# Proteome of two mouse lung cancer cell lines lacking Slc33a1, with and without Slc33a1 cDNA add-back [1-173 of 1043]

SLC33A1 is an endoplasmic reticulum membrane transporter, first known for moving acetyl-CoA, that this study links to the export of oxidized glutathione from the ER lumen. Slc33a1 was knocked out in two mouse lung adenocarcinoma cell lines, KPK and KP1. Each knockout then received either an empty vector or an Slc33a1 cDNA, and whole-cell proteomes were compared across the four groups. KPK cells are generally taken to come from Kras-driven, p53-deficient tumours that also lack Keap1, the repressor of the antioxidant transcription factor NRF2.

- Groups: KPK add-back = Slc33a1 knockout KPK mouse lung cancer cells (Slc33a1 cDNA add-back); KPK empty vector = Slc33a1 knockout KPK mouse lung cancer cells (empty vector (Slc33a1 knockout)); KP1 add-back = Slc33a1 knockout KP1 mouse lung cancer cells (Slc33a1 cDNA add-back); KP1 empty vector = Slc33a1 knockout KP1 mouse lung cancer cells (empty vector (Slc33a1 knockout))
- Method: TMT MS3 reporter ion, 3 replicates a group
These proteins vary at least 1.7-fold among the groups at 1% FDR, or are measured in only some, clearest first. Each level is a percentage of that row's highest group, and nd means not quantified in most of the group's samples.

- Acetyl-coenzyme A transporter 1 (Slc33a1) [Q99J27] | KPK add-back = 58, KPK empty vector = 2, KP1 add-back = 100, KP1 empty vector = 3
- Pantetheinase (Vnn1) [Q9Z0K8] | KPK add-back = 41, KPK empty vector = 100, KP1 add-back = 5, KP1 empty vector = 7
- Glutathione S-transferase A1 (Gsta1) [P13745] | KPK add-back = 70, KPK empty vector = 100, KP1 add-back = 2, KP1 empty vector = 5
- Aldehyde dehydrogenase 1A1 (Aldh1a1) [P24549] | KPK add-back = 51, KPK empty vector = 100, KP1 add-back = 4, KP1 empty vector = 6
- Microtubule-associated protein (Map2) [A0A668KLC6] | KPK add-back = 5, KPK empty vector = 4, KP1 add-back = 100, KP1 empty vector = 93
- Aldehyde dehydrogenase, dimeric NADP-preferring (Aldh3a1) [P47739] | KPK add-back = 69, KPK empty vector = 100, KP1 add-back = 4, KP1 empty vector = 5
- Mitochondrial 10-formyltetrahydrofolate dehydrogenase (Aldh1l2) [Q8K009] | KPK add-back = 18, KPK empty vector = 100, KP1 add-back = 6, KP1 empty vector = 14
- Prolow-density lipoprotein receptor-related protein 1 (Lrp1) [A0A0R4J0I9] | KPK add-back = 18, KPK empty vector = 9, KP1 add-back = 100, KP1 empty vector = 88
- Cystine/glutamate transporter (Slc7a11) [Q9WTR6] | KPK add-back = 62, KPK empty vector = 100, KP1 add-back = 7, KP1 empty vector = 10
- Carbonyl reductase [NADPH] 3 (Cbr3) [Q8K354] | KPK add-back = 73, KPK empty vector = 100, KP1 add-back = 3, KP1 empty vector = 3
- Epoxide hydrolase 1 (Ephx1) [Q9D379] | KPK add-back = 97, KPK empty vector = 100, KP1 add-back = 6, KP1 empty vector = 11
- Creatine kinase B-type (Ckb) [Q04447] | KPK add-back = 100, KPK empty vector = 82, KP1 add-back = 8, KP1 empty vector = 8
- Protein S100-A16 (S100a16) [Q9D708] | KPK add-back = 100, KPK empty vector = 48, KP1 add-back = 7, KP1 empty vector = 11
- Cystathionine gamma-lyase (Cth) [Q8VCN5] | KPK add-back = 22, KPK empty vector = 100, KP1 add-back = 7, KP1 empty vector = 11
- Thrombospondin-1 (Thbs1) [P35441] | KPK add-back = 8, KPK empty vector = 7, KP1 add-back = 100, KP1 empty vector = 85
- Low-density lipoprotein receptor-related protein 2 (Lrp2) [A2ARV4] | KPK add-back = 40, KPK empty vector = 100, KP1 add-back = 9, KP1 empty vector = 9
- Tenascin (Tnc) [Q80YX1] | KPK add-back = 16, KPK empty vector = 7, KP1 add-back = 100, KP1 empty vector = 81
- Gasdermin-D (Gsdmd) [Q9D8T2] | KPK add-back = 100, KPK empty vector = 94, KP1 add-back = 8, KP1 empty vector = 11
- Flavin reductase (NADPH) (Blvrb) [Q923D2] | KPK add-back = 68, KPK empty vector = 100, KP1 add-back = 6, KP1 empty vector = 7
- Aldose reductase-related protein 2 (Akr1b8) [P45377] | KPK add-back = 100, KPK empty vector = 81, KP1 add-back = 11, KP1 empty vector = 14
- Carbonyl reductase [NADPH] 1 (Cbr1) [P48758] | KPK add-back = 85, KPK empty vector = 100, KP1 add-back = 8, KP1 empty vector = nd
- Cell surface glycoprotein MUC18 (Mcam) [Q8R2Y2] | KPK add-back = 8, KPK empty vector = 10, KP1 add-back = 100, KP1 empty vector = 81
- Asparagine synthetase [glutamine-hydrolyzing] (Asns) [Q61024] | KPK add-back = 43, KPK empty vector = 100, KP1 add-back = 13, KP1 empty vector = 20
- Glutathione S-transferase Mu 1 (Gstm1) [P10649] | KPK add-back = 75, KPK empty vector = 100, KP1 add-back = 12, KP1 empty vector = 15
- Glutamate--cysteine ligase catalytic subunit (Gclc) [P97494] | KPK add-back = 72, KPK empty vector = 100, KP1 add-back = 12, KP1 empty vector = 14
- Tyrosine-protein phosphatase non-receptor type 13 (Ptpn13) [Q64512] | KPK add-back = 14, KPK empty vector = 12, KP1 add-back = 99, KP1 empty vector = 100
- Carbonic anhydrase 2 (Ca2) [P00920] | KPK add-back = 89, KPK empty vector = 100, KP1 add-back = 15, KP1 empty vector = 12
- Phosphoserine aminotransferase (Psat1) [Q99K85] | KPK add-back = 71, KPK empty vector = 100, KP1 add-back = 13, KP1 empty vector = 16
- Protein Niban 1 (Niban1) [Q3UW53] | KPK add-back = 50, KPK empty vector = 100, KP1 add-back = 12, KP1 empty vector = 26
- Olfactomedin-like protein 2B (Olfml2b) [Q3V1G4] | KPK add-back = 13, KPK empty vector = 37, KP1 add-back = 53, KP1 empty vector = 100
- Ladinin-1 (Lad1) [P57016] | KPK add-back = 100, KPK empty vector = 39, KP1 add-back = 14, KP1 empty vector = 14
- Rho GTPase-activating protein 45 (Arhgap45) [D3Z7R7] | KPK add-back = 85, KPK empty vector = 100, KP1 add-back = 18, KP1 empty vector = 22
- ATP-binding cassette sub-family C member 4 (Abcc4) [E9Q236] | KPK add-back = 100, KPK empty vector = 83, KP1 add-back = 21, KP1 empty vector = 21
- Arylsulfatase B (Arsb) [A0A0R4J138] | KPK add-back = 10, KPK empty vector = 18, KP1 add-back = 98, KP1 empty vector = 100
- Glutathione S-transferase omega-1 (Gsto1) [O09131] | KPK add-back = 100, KPK empty vector = 92, KP1 add-back = 16, KP1 empty vector = 20
- S-formylglutathione hydrolase (Esd) [H3BKH6] | KPK add-back = 100, KPK empty vector = 83, KP1 add-back = 18, KP1 empty vector = 22
- Exportin-T (Xpot) [Q9CRT8] | KPK add-back = 72, KPK empty vector = 100, KP1 add-back = 18, KP1 empty vector = 26
- Alanine--tRNA ligase, cytoplasmic (Aars1) [Q8BGQ7] | KPK add-back = 50, KPK empty vector = 100, KP1 add-back = 17, KP1 empty vector = 21
- Pyruvate carboxylase (Pcx) [E9QPD7] | KPK add-back = 67, KPK empty vector = 100, KP1 add-back = 21, KP1 empty vector = 26
- Cytosolic phospholipase A2 (Pla2g4a) [P47713] | KPK add-back = 59, KPK empty vector = 100, KP1 add-back = 18, KP1 empty vector = 18
- D-glutamate cyclase, mitochondrial (Dglucy) [E9QMK9] | KPK add-back = 22, KPK empty vector = 29, KP1 add-back = 86, KP1 empty vector = 100
- Palladin (Palld) [Q9ET54] | KPK add-back = 22, KPK empty vector = 29, KP1 add-back = 100, KP1 empty vector = 92
- Sulfate transporter (Slc26a2) [Q62273] | KPK add-back = 100, KPK empty vector = 80, KP1 add-back = 17, KP1 empty vector = 24
- UDP-glucose 6-dehydrogenase (Ugdh) [O70475] | KPK add-back = 82, KPK empty vector = 100, KP1 add-back = 25, KP1 empty vector = 24
- 6-phosphogluconate dehydrogenase, decarboxylating (Pgd) [Q9DCD0] | KPK add-back = 99, KPK empty vector = 100, KP1 add-back = 20, KP1 empty vector = 22
- Seryl-tRNA synthetase (Sars) [Q8C483] | KPK add-back = 60, KPK empty vector = 100, KP1 add-back = 22, KP1 empty vector = 28
- Prolactin-2C2 (Prl2c2) [P04095] | KPK add-back = 59, KPK empty vector = 100, KP1 add-back = 12, KP1 empty vector = 13
- Annexin A1 (Anxa1) [P10107] | KPK add-back = 100, KPK empty vector = 95, KP1 add-back = 17, KP1 empty vector = 20
- Sodium- and chloride-dependent glycine transporter 1 (Slc6a9) [P28571] | KPK add-back = 60, KPK empty vector = 100, KP1 add-back = 20, KP1 empty vector = 41
- Eukaryotic translation initiation factor 4 gamma 3 (Eif4g3) [A0A0N4SVL0] | KPK add-back = 17, KPK empty vector = 17, KP1 add-back = 100, KP1 empty vector = 96
- Neuromodulin (Gap43) [P06837] | KPK add-back = 19, KPK empty vector = 16, KP1 add-back = 69, KP1 empty vector = 100
- Drebrin (Dbn1) [Q9QXS6] | KPK add-back = 25, KPK empty vector = 28, KP1 add-back = 100, KP1 empty vector = 86
- Prostaglandin G/H synthase 2 (Ptgs2) [Q05769] | KPK add-back = 57, KPK empty vector = 100, KP1 add-back = 29, KP1 empty vector = 27
- Adhesion G protein-coupled receptor L3 (Adgrl3) [D3Z5M6] | KPK add-back = 37, KPK empty vector = 24, KP1 add-back = 98, KP1 empty vector = 100
- Monocarboxylate transporter 4 (Slc16a3) [P57787] | KPK add-back = 91, KPK empty vector = 16, KP1 add-back = 100, KP1 empty vector = 81
- Aldo-keto reductase family 1 member B1 (Akr1b1) [P45376] | KPK add-back = 100, KPK empty vector = 77, KP1 add-back = 20, KP1 empty vector = 17
- Thioredoxin reductase 1, cytoplasmic (Txnrd1) [Q9JMH6] | KPK add-back = 77, KPK empty vector = 100, KP1 add-back = 19, KP1 empty vector = 22
- Coactosin-like protein (Cotl1) [Q9CQI6] | KPK add-back = 100, KPK empty vector = 80, KP1 add-back = 19, KP1 empty vector = 26
- Insulin-like growth factor-binding protein 7 (Igfbp7) [F8WH23] | KPK add-back = 28, KPK empty vector = 21, KP1 add-back = 100, KP1 empty vector = 73
- Threonine--tRNA ligase 1, cytoplasmic (Tars1) [Q9D0R2] | KPK add-back = 67, KPK empty vector = 100, KP1 add-back = 25, KP1 empty vector = 29
- Scavenger receptor class F member 2 (Scarf2) [P59222] | KPK add-back = 23, KPK empty vector = 18, KP1 add-back = 100, KP1 empty vector = 83
- Vascular cell adhesion protein 1 (Vcam1) [P29533] | KPK add-back = 22, KPK empty vector = 24, KP1 add-back = 57, KP1 empty vector = 100
- 5-hydroxymethyl-dUMP N-hydrolase (Dnph1) [Q80VJ3] | KPK add-back = 77, KPK empty vector = 100, KP1 add-back = 21, KP1 empty vector = 26
- Aldo-keto reductase family 1 member C13 (Akr1c13) [Q8VC28] | KPK add-back = 56, KPK empty vector = 100, KP1 add-back = 23, KP1 empty vector = 27
- OCIA domain-containing protein 2 (Ociad2) [Q9D8W7] | KPK add-back = 32, KPK empty vector = 19, KP1 add-back = 100, KP1 empty vector = 70
- Neuronal membrane glycoprotein M6-b (Gpm6b) [A2AEG6] | KPK add-back = 24, KPK empty vector = 25, KP1 add-back = 74, KP1 empty vector = 100
- EGF-containing fibulin-like extracellular matrix protein 1 (Efemp1) [Q8BPB5] | KPK add-back = 29, KPK empty vector = 77, KP1 add-back = 73, KP1 empty vector = 100
- Asparagine--tRNA ligase, cytoplasmic (Nars1) [Q8BP47] | KPK add-back = 51, KPK empty vector = 100, KP1 add-back = 21, KP1 empty vector = 26
- Protein S100-A1 (S100a1) [P56565] | KPK add-back = 100, KPK empty vector = 72, KP1 add-back = 14, KP1 empty vector = 17
- Ubiquitin thioesterase OTUB1 (Otub1) [Q7TQI3] | KPK add-back = 93, KPK empty vector = 100, KP1 add-back = 27, KP1 empty vector = 29
- Sorting nexin-8 (Snx8) [Q8CFD4] | KPK add-back = 20, KPK empty vector = 35, KP1 add-back = 80, KP1 empty vector = 100
- Protein O-GlcNAcase (Oga) [Q9EQQ9] | KPK add-back = 77, KPK empty vector = 100, KP1 add-back = 30, KP1 empty vector = 29
- Inorganic pyrophosphatase (Ppa1) [Q9D819] | KPK add-back = 70, KPK empty vector = 100, KP1 add-back = 28, KP1 empty vector = 27
- Procollagen-lysine 5-dioxygenase (Plod2) [E9Q718] | KPK add-back = 49, KPK empty vector = 28, KP1 add-back = 100, KP1 empty vector = 42
- Annexin A11 (Anxa11) [P97384] | KPK add-back = 100, KPK empty vector = 97, KP1 add-back = 24, KP1 empty vector = 27
- Integrin beta (Itgb5) [G5E8F8] | KPK add-back = 33, KPK empty vector = 20, KP1 add-back = 82, KP1 empty vector = 100
- Ras GTPase-activating-like protein IQGAP2 (Iqgap2) [Q3UQ44] | KPK add-back = 100, KPK empty vector = 64, KP1 add-back = 25, KP1 empty vector = 32
- 5'-nucleotidase domain-containing 2 (Nt5dc2) [A0A2I3BR81] | KPK add-back = 39, KPK empty vector = 23, KP1 add-back = 100, KP1 empty vector = 82
- Protein kinase C and casein kinase II substrate protein 3 (Pacsin3) [Q99JB8] | KPK add-back = 31, KPK empty vector = 39, KP1 add-back = 84, KP1 empty vector = 100
- Glycine--tRNA ligase (Gars1) [Q9CZD3] | KPK add-back = 56, KPK empty vector = 100, KP1 add-back = 30, KP1 empty vector = 32
- Peptidyl-prolyl cis-trans isomerase C (Ppic) [P30412] | KPK add-back = 21, KPK empty vector = 48, KP1 add-back = 53, KP1 empty vector = 100
- TP53-binding protein 1 (Tp53bp1) [P70399] | KPK add-back = 40, KPK empty vector = 28, KP1 add-back = 100, KP1 empty vector = 77
- Dipeptidyl peptidase 3 (Dpp3) [Q99KK7] | KPK add-back = 91, KPK empty vector = 100, KP1 add-back = 30, KP1 empty vector = 28
- Pyridoxal kinase (Pdxk) [Q8K183] | KPK add-back = 100, KPK empty vector = 73, KP1 add-back = 25, KP1 empty vector = 28
- Peroxiredoxin-like 2A (Prxl2a) [Q3U125] | KPK add-back = 100, KPK empty vector = 55, KP1 add-back = 30, KP1 empty vector = 31
- Activator of 90 kDa heat shock protein ATPase homolog 1 (Ahsa1) [Q8BK64] | KPK add-back = 82, KPK empty vector = 100, KP1 add-back = 35, KP1 empty vector = 28
- Tetraspanin-8 (Tspan8) [Q8R3G9] | KPK add-back = 99, KPK empty vector = 100, KP1 add-back = 26, KP1 empty vector = 28
- Solute carrier organic anion transporter family member 4A1 (Slco4a1) [Q8K078] | KPK add-back = 83, KPK empty vector = 22, KP1 add-back = 100, KP1 empty vector = 37
- Cytosolic purine 5'-nucleotidase (Nt5c2) [E9Q9M1] | KPK add-back = 91, KPK empty vector = 100, KP1 add-back = 28, KP1 empty vector = 32
- Annexin A8 (Anxa8) [O35640] | KPK add-back = 100, KPK empty vector = 52, KP1 add-back = 25, KP1 empty vector = 26
- Serine (or cysteine) peptidase inhibitor, clade B, member 6a (Serpinb6a) [F8WIV2] | KPK add-back = 83, KPK empty vector = 100, KP1 add-back = 34, KP1 empty vector = 31
- NK13 (Serpinb6b) [O08804] | KPK add-back = 36, KPK empty vector = 100, KP1 add-back = 24, KP1 empty vector = 20
- Annexin A4 (Anxa4) [P97429] | KPK add-back = 100, KPK empty vector = 92, KP1 add-back = 24, KP1 empty vector = 29
- Polyadenylate-binding protein 2 (Pabpn1) [G3UY42] | KPK add-back = 49, KPK empty vector = 26, KP1 add-back = 100, KP1 empty vector = 78
- UDP-N-acetylhexosamine pyrophosphorylase-like protein 1 (Uap1l1) [Q3TW96] | KPK add-back = 69, KPK empty vector = 100, KP1 add-back = 23, KP1 empty vector = 36
- Cadherin-2 (Cdh2) [P15116] | KPK add-back = 26, KPK empty vector = 40, KP1 add-back = 96, KP1 empty vector = 100
- Glycerol-3-phosphate phosphatase (Pgp) [Q8CHP8] | KPK add-back = 81, KPK empty vector = 100, KP1 add-back = 25, KP1 empty vector = 26
- Nucleosome assembly protein 1-like 1 (Nap1l1) [P28656] | KPK add-back = 91, KPK empty vector = 100, KP1 add-back = 31, KP1 empty vector = 30
- Triokinase/FMN cyclase (Tkfc) [Q8VC30] | KPK add-back = 94, KPK empty vector = 100, KP1 add-back = 28, KP1 empty vector = 27
- Adenosine kinase (Adk) [P55264] | KPK add-back = 100, KPK empty vector = 82, KP1 add-back = 26, KP1 empty vector = 28
- Solute carrier organic anion transporter family member 2A1 (Slco2a1) [Q9EPT5] | KPK add-back = 98, KPK empty vector = 100, KP1 add-back = 20, KP1 empty vector = 33
- Transketolase (Tkt) [P40142] | KPK add-back = 100, KPK empty vector = 89, KP1 add-back = 25, KP1 empty vector = 24
- LIM domain-containing protein 2 (Limd2) [Q8BGB5] | KPK add-back = 46, KPK empty vector = 29, KP1 add-back = 100, KP1 empty vector = 81
- Apoptotic chromatin condensation inducer in the nucleus (Acin1) [Q9JIX8] | KPK add-back = 50, KPK empty vector = 24, KP1 add-back = 100, KP1 empty vector = 79
- Cytochrome b5 (Cyb5a) [P56395] | KPK add-back = 76, KPK empty vector = 100, KP1 add-back = 25, KP1 empty vector = 33
- Glutamine--fructose-6-phosphate aminotransferase [isomerizing] 1 (Gfpt1) [P47856] | KPK add-back = 65, KPK empty vector = 100, KP1 add-back = 34, KP1 empty vector = 29
- Osteopontin (Spp1) [F8WIP8] | KPK add-back = 38, KPK empty vector = 21, KP1 add-back = 87, KP1 empty vector = 100
- FACT complex subunit SSRP1 (Ssrp1) [Q08943] | KPK add-back = 48, KPK empty vector = 34, KP1 add-back = 100, KP1 empty vector = 91
- Heme oxygenase 1 (Hmox1) [P14901] | KPK add-back = 72, KPK empty vector = 100, KP1 add-back = 31, KP1 empty vector = 39
- D-3-phosphoglycerate dehydrogenase (Phgdh) [Q61753] | KPK add-back = 100, KPK empty vector = 99, KP1 add-back = 31, KP1 empty vector = 33
- Phosphoribosyl pyrophosphate synthase-associated protein 2 (Prpsap2) [Q8R574] | KPK add-back = 71, KPK empty vector = 100, KP1 add-back = 30, KP1 empty vector = 31
- Acidic leucine-rich nuclear phosphoprotein 32 family member B (Anp32b) [Q9EST5] | KPK add-back = 100, KPK empty vector = 94, KP1 add-back = 22, KP1 empty vector = 30
- Protein eva-1 homolog B (Eva1b) [Q8K2Y3] | KPK add-back = 36, KPK empty vector = 21, KP1 add-back = 87, KP1 empty vector = 100
- Neogenin (Neo1) [E9QK04] | KPK add-back = 27, KPK empty vector = 39, KP1 add-back = 74, KP1 empty vector = 100
- Cytoskeleton-associated protein 4 (Ckap4) [Q8BMK4] | KPK add-back = 44, KPK empty vector = 34, KP1 add-back = 100, KP1 empty vector = 97
- Actin filament-associated protein 1 (Afap1) [Q80YS6] | KPK add-back = 29, KPK empty vector = 27, KP1 add-back = 88, KP1 empty vector = 100
- ADP-ribosylation factor-like protein 3 (Arl3) [Q9WUL7] | KPK add-back = 100, KPK empty vector = 90, KP1 add-back = 34, KP1 empty vector = 30
- Monofunctional C1-tetrahydrofolate synthase, mitochondrial (Mthfd1l) [Q3V3R1] | KPK add-back = 65, KPK empty vector = 100, KP1 add-back = 36, KP1 empty vector = 42
- Histone acetyltransferase type B catalytic subunit (Hat1) [Q8BY71] | KPK add-back = 100, KPK empty vector = 74, KP1 add-back = 36, KP1 empty vector = 27
- Elongation factor 2 (Eef2) [P58252] | KPK add-back = 90, KPK empty vector = 100, KP1 add-back = 35, KP1 empty vector = 34
- N(G),N(G)-dimethylarginine dimethylaminohydrolase 1 (Ddah1) [Q9CWS0] | KPK add-back = 74, KPK empty vector = 100, KP1 add-back = 30, KP1 empty vector = 33
- Stromal interaction molecule 2 (Stim2) [I1E4X8] | KPK add-back = 58, KPK empty vector = 31, KP1 add-back = 100, KP1 empty vector = 49
- Chitinase domain-containing protein 1 (Chid1) [A0A0R4J242] | KPK add-back = 59, KPK empty vector = 22, KP1 add-back = 100, KP1 empty vector = 67
- Tryptophan--tRNA ligase, cytoplasmic (Wars1) [P32921] | KPK add-back = 61, KPK empty vector = 100, KP1 add-back = 32, KP1 empty vector = 34
- Caspase-3 (Casp3) [P70677] | KPK add-back = 100, KPK empty vector = 88, KP1 add-back = 27, KP1 empty vector = 27
- Adenine phosphoribosyltransferase (Aprt) [P08030] | KPK add-back = 93, KPK empty vector = 100, KP1 add-back = 25, KP1 empty vector = 34
- tRNA (guanine(6)-N(2))-methyltransferase THUMP3 (Thumpd3) [P97770] | KPK add-back = 83, KPK empty vector = 100, KP1 add-back = 30, KP1 empty vector = 28
- Alanine aminotransferase 2 (Gpt2) [Q8BGT5] | KPK add-back = 30, KPK empty vector = 100, KP1 add-back = 27, KP1 empty vector = 45
- Glutathione S-transferase Mu 5 (Gstm5) [P48774] | KPK add-back = 99, KPK empty vector = 100, KP1 add-back = 27, KP1 empty vector = 25
- Syndecan-1 (Sdc1) [P18828] | KPK add-back = 36, KPK empty vector = 25, KP1 add-back = 100, KP1 empty vector = 95
- Transaldolase (Taldo1) [A0A1B0GR11] | KPK add-back = 92, KPK empty vector = 100, KP1 add-back = 35, KP1 empty vector = 37
- Echinoderm microtubule-associated protein-like 2 (Eml2) [Q7TNG5] | KPK add-back = 100, KPK empty vector = 85, KP1 add-back = 21, KP1 empty vector = 25
- Fibulin-2 (Fbln2) [P37889] | KPK add-back = 39, KPK empty vector = 25, KP1 add-back = 100, KP1 empty vector = 34
- Proton-coupled zinc antiporter SLC30A9, mitochondrial (Slc30a9) [Q5IRJ6] | KPK add-back = 35, KPK empty vector = 34, KP1 add-back = 100, KP1 empty vector = 100
- Nucleotide sugar transporter SLC35D1 (Slc35d1) [A2AKQ0] | KPK add-back = 100, KPK empty vector = 99, KP1 add-back = 36, KP1 empty vector = 46
- NADP-dependent malic enzyme (Me1) [P06801] | KPK add-back = 100, KPK empty vector = 95, KP1 add-back = 28, KP1 empty vector = 33
- EH domain-binding protein 1-like protein 1 (Ehbp1l1) [E9QP49] | KPK add-back = 96, KPK empty vector = 100, KP1 add-back = 39, KP1 empty vector = 42
- Wolframin (Wfs1) [P56695] | KPK add-back = 28, KPK empty vector = 38, KP1 add-back = 100, KP1 empty vector = 95
- Sulfide:quinone oxidoreductase, mitochondrial (Sqor) [Q9R112] | KPK add-back = 77, KPK empty vector = 100, KP1 add-back = 35, KP1 empty vector = 35
- Protein timeless homolog (Timeless) [Q9R1X4] | KPK add-back = 100, KPK empty vector = 87, KP1 add-back = 21, KP1 empty vector = 38
- FACT complex subunit (Supt16) [G3X956] | KPK add-back = 53, KPK empty vector = 38, KP1 add-back = 100, KP1 empty vector = 93
- Importin-5 (Ipo5) [Q8BKC5] | KPK add-back = 100, KPK empty vector = 85, KP1 add-back = 34, KP1 empty vector = 35
- Thimet oligopeptidase (Thop1) [A0A0R4IZY0] | KPK add-back = 99, KPK empty vector = 100, KP1 add-back = 31, KP1 empty vector = 33
- Myo1b protein (Myo1b) [Q7TQD7] | KPK add-back = 29, KPK empty vector = 35, KP1 add-back = 100, KP1 empty vector = 98
- Peroxiredoxin-1 (Prdx1) [P35700] | KPK add-back = 100, KPK empty vector = 80, KP1 add-back = 31, KP1 empty vector = 35
- Hypoxanthine-guanine phosphoribosyltransferase (Hprt1) [P00493] | KPK add-back = 80, KPK empty vector = 100, KP1 add-back = 34, KP1 empty vector = 35
- Pirin (Pir) [Q9D711] | KPK add-back = 100, KPK empty vector = 98, KP1 add-back = 29, KP1 empty vector = 31
- Mitogen-activated protein kinase (Mapk10) [E9QN59] | KPK add-back = 94, KPK empty vector = 100, KP1 add-back = 52, KP1 empty vector = 27
- CD44 antigen (Cd44) [A2APM2] | KPK add-back = 34, KPK empty vector = 31, KP1 add-back = 95, KP1 empty vector = 100
- Dedicator of cytokinesis protein 8 (Dock8) [Q8C147] | KPK add-back = 55, KPK empty vector = 26, KP1 add-back = 100, KP1 empty vector = 89
- Protocadherin 7 (Pcdh7) [A0A0A6YY83] | KPK add-back = 43, KPK empty vector = 33, KP1 add-back = 100, KP1 empty vector = 100
- Semaphorin-3C (Sema3c) [Q62181] | KPK add-back = 30, KPK empty vector = 23, KP1 add-back = 100, KP1 empty vector = 79
- Reticulophagy regulator 3 (Retreg3) [Q9CQV4] | KPK add-back = 89, KPK empty vector = 30, KP1 add-back = 100, KP1 empty vector = 44
- Glyceraldehyde-3-phosphate dehydrogenase (Gapdh) [A0A0A0MQF6] | KPK add-back = 93, KPK empty vector = 100, KP1 add-back = 39, KP1 empty vector = 36
- Stimulator of interferon genes protein (Sting1) [Q3TBT3] | KPK add-back = 87, KPK empty vector = 28, KP1 add-back = 100, KP1 empty vector = 63
- Peroxisomal acyl-coenzyme A oxidase 3 (Acox3) [Q9EPL9] | KPK add-back = 51, KPK empty vector = 34, KP1 add-back = 100, KP1 empty vector = 91
- 26S proteasome non-ATPase regulatory subunit 5 (Psmd5) [Q8BJY1] | KPK add-back = 79, KPK empty vector = 100, KP1 add-back = 35, KP1 empty vector = 39
- Kinesin-like protein KIF11 (Kif11) [Q6P9P6] | KPK add-back = 100, KPK empty vector = 98, KP1 add-back = 37, KP1 empty vector = 35
- VPS10 domain-containing receptor SorCS2 (Sorcs2) [Q9EPR5] | KPK add-back = 49, KPK empty vector = 38, KP1 add-back = 100, KP1 empty vector = 95
- SH3 domain-containing kinase-binding protein 1 (Sh3kbp1) [Q8R550] | KPK add-back = 100, KPK empty vector = 75, KP1 add-back = 42, KP1 empty vector = 34
- Protein tweety homolog 3 (Ttyh3) [Q6P5F7] | KPK add-back = 55, KPK empty vector = 27, KP1 add-back = 100, KP1 empty vector = 99
- Cytosolic non-specific dipeptidase (Cndp2) [Q9D1A2] | KPK add-back = 67, KPK empty vector = 100, KP1 add-back = 27, KP1 empty vector = 27
- PDZ and LIM domain protein 5 (Pdlim5) [Q8CI51] | KPK add-back = 64, KPK empty vector = 100, KP1 add-back = 34, KP1 empty vector = 37
- Aspartate aminotransferase, cytoplasmic (Got1) [P05201] | KPK add-back = 91, KPK empty vector = 100, KP1 add-back = 25, KP1 empty vector = 29
- Remodeling and spacing factor 1 (Rsf1) [E9PWW9] | KPK add-back = 34, KPK empty vector = 37, KP1 add-back = 100, KP1 empty vector = 85
- Aldo-keto reductase family 1 member A1 (Akr1a1) [Q9JII6] | KPK add-back = 81, KPK empty vector = 100, KP1 add-back = 27, KP1 empty vector = 30
- Volume-regulated anion channel subunit LRRC8C (Lrrc8c) [Q8R502] | KPK add-back = 53, KPK empty vector = 41, KP1 add-back = 100, KP1 empty vector = 88
- Phosphoglycerate mutase 1 (Pgam1) [Q9DBJ1] | KPK add-back = 100, KPK empty vector = 79, KP1 add-back = 26, KP1 empty vector = 26
- Pyrroline-5-carboxylate reductase 1, mitochondrial (Pycr1) [Q922W5] | KPK add-back = 34, KPK empty vector = 100, KP1 add-back = 31, KP1 empty vector = 48
- Adenosine 5'-monophosphoramidase HINT1 (Hint1) [P70349] | KPK add-back = 85, KPK empty vector = 100, KP1 add-back = 31, KP1 empty vector = 40
- Amino acid transporter heavy chain SLC3A2 (Slc3a2) [P10852] | KPK add-back = 67, KPK empty vector = 100, KP1 add-back = 33, KP1 empty vector = 44
- Endothelin-converting enzyme 1 (Ece1) [Q4PZA2] | KPK add-back = 38, KPK empty vector = 31, KP1 add-back = 91, KP1 empty vector = 100
- Putative divalent cation/proton antiporter TMEM165 (Tmem165) [P52875] | KPK add-back = 37, KPK empty vector = 59, KP1 add-back = 80, KP1 empty vector = 100

Slc33a1 is high only in the add-back cells of both lines, which confirms the knockout and its rescue. Most other variation separates the two lines rather than the rescue state. Classic NRF2 targets (Gsta1, Aldh3a1, Slc7a11, Gclc, Gstm1, Cbr1, Cbr3, Blvrb) are far higher in KPK cells, while KP1 cells are richer in matrix and adhesion proteins such as Thbs1, Tnc, Mcam and Lrp1.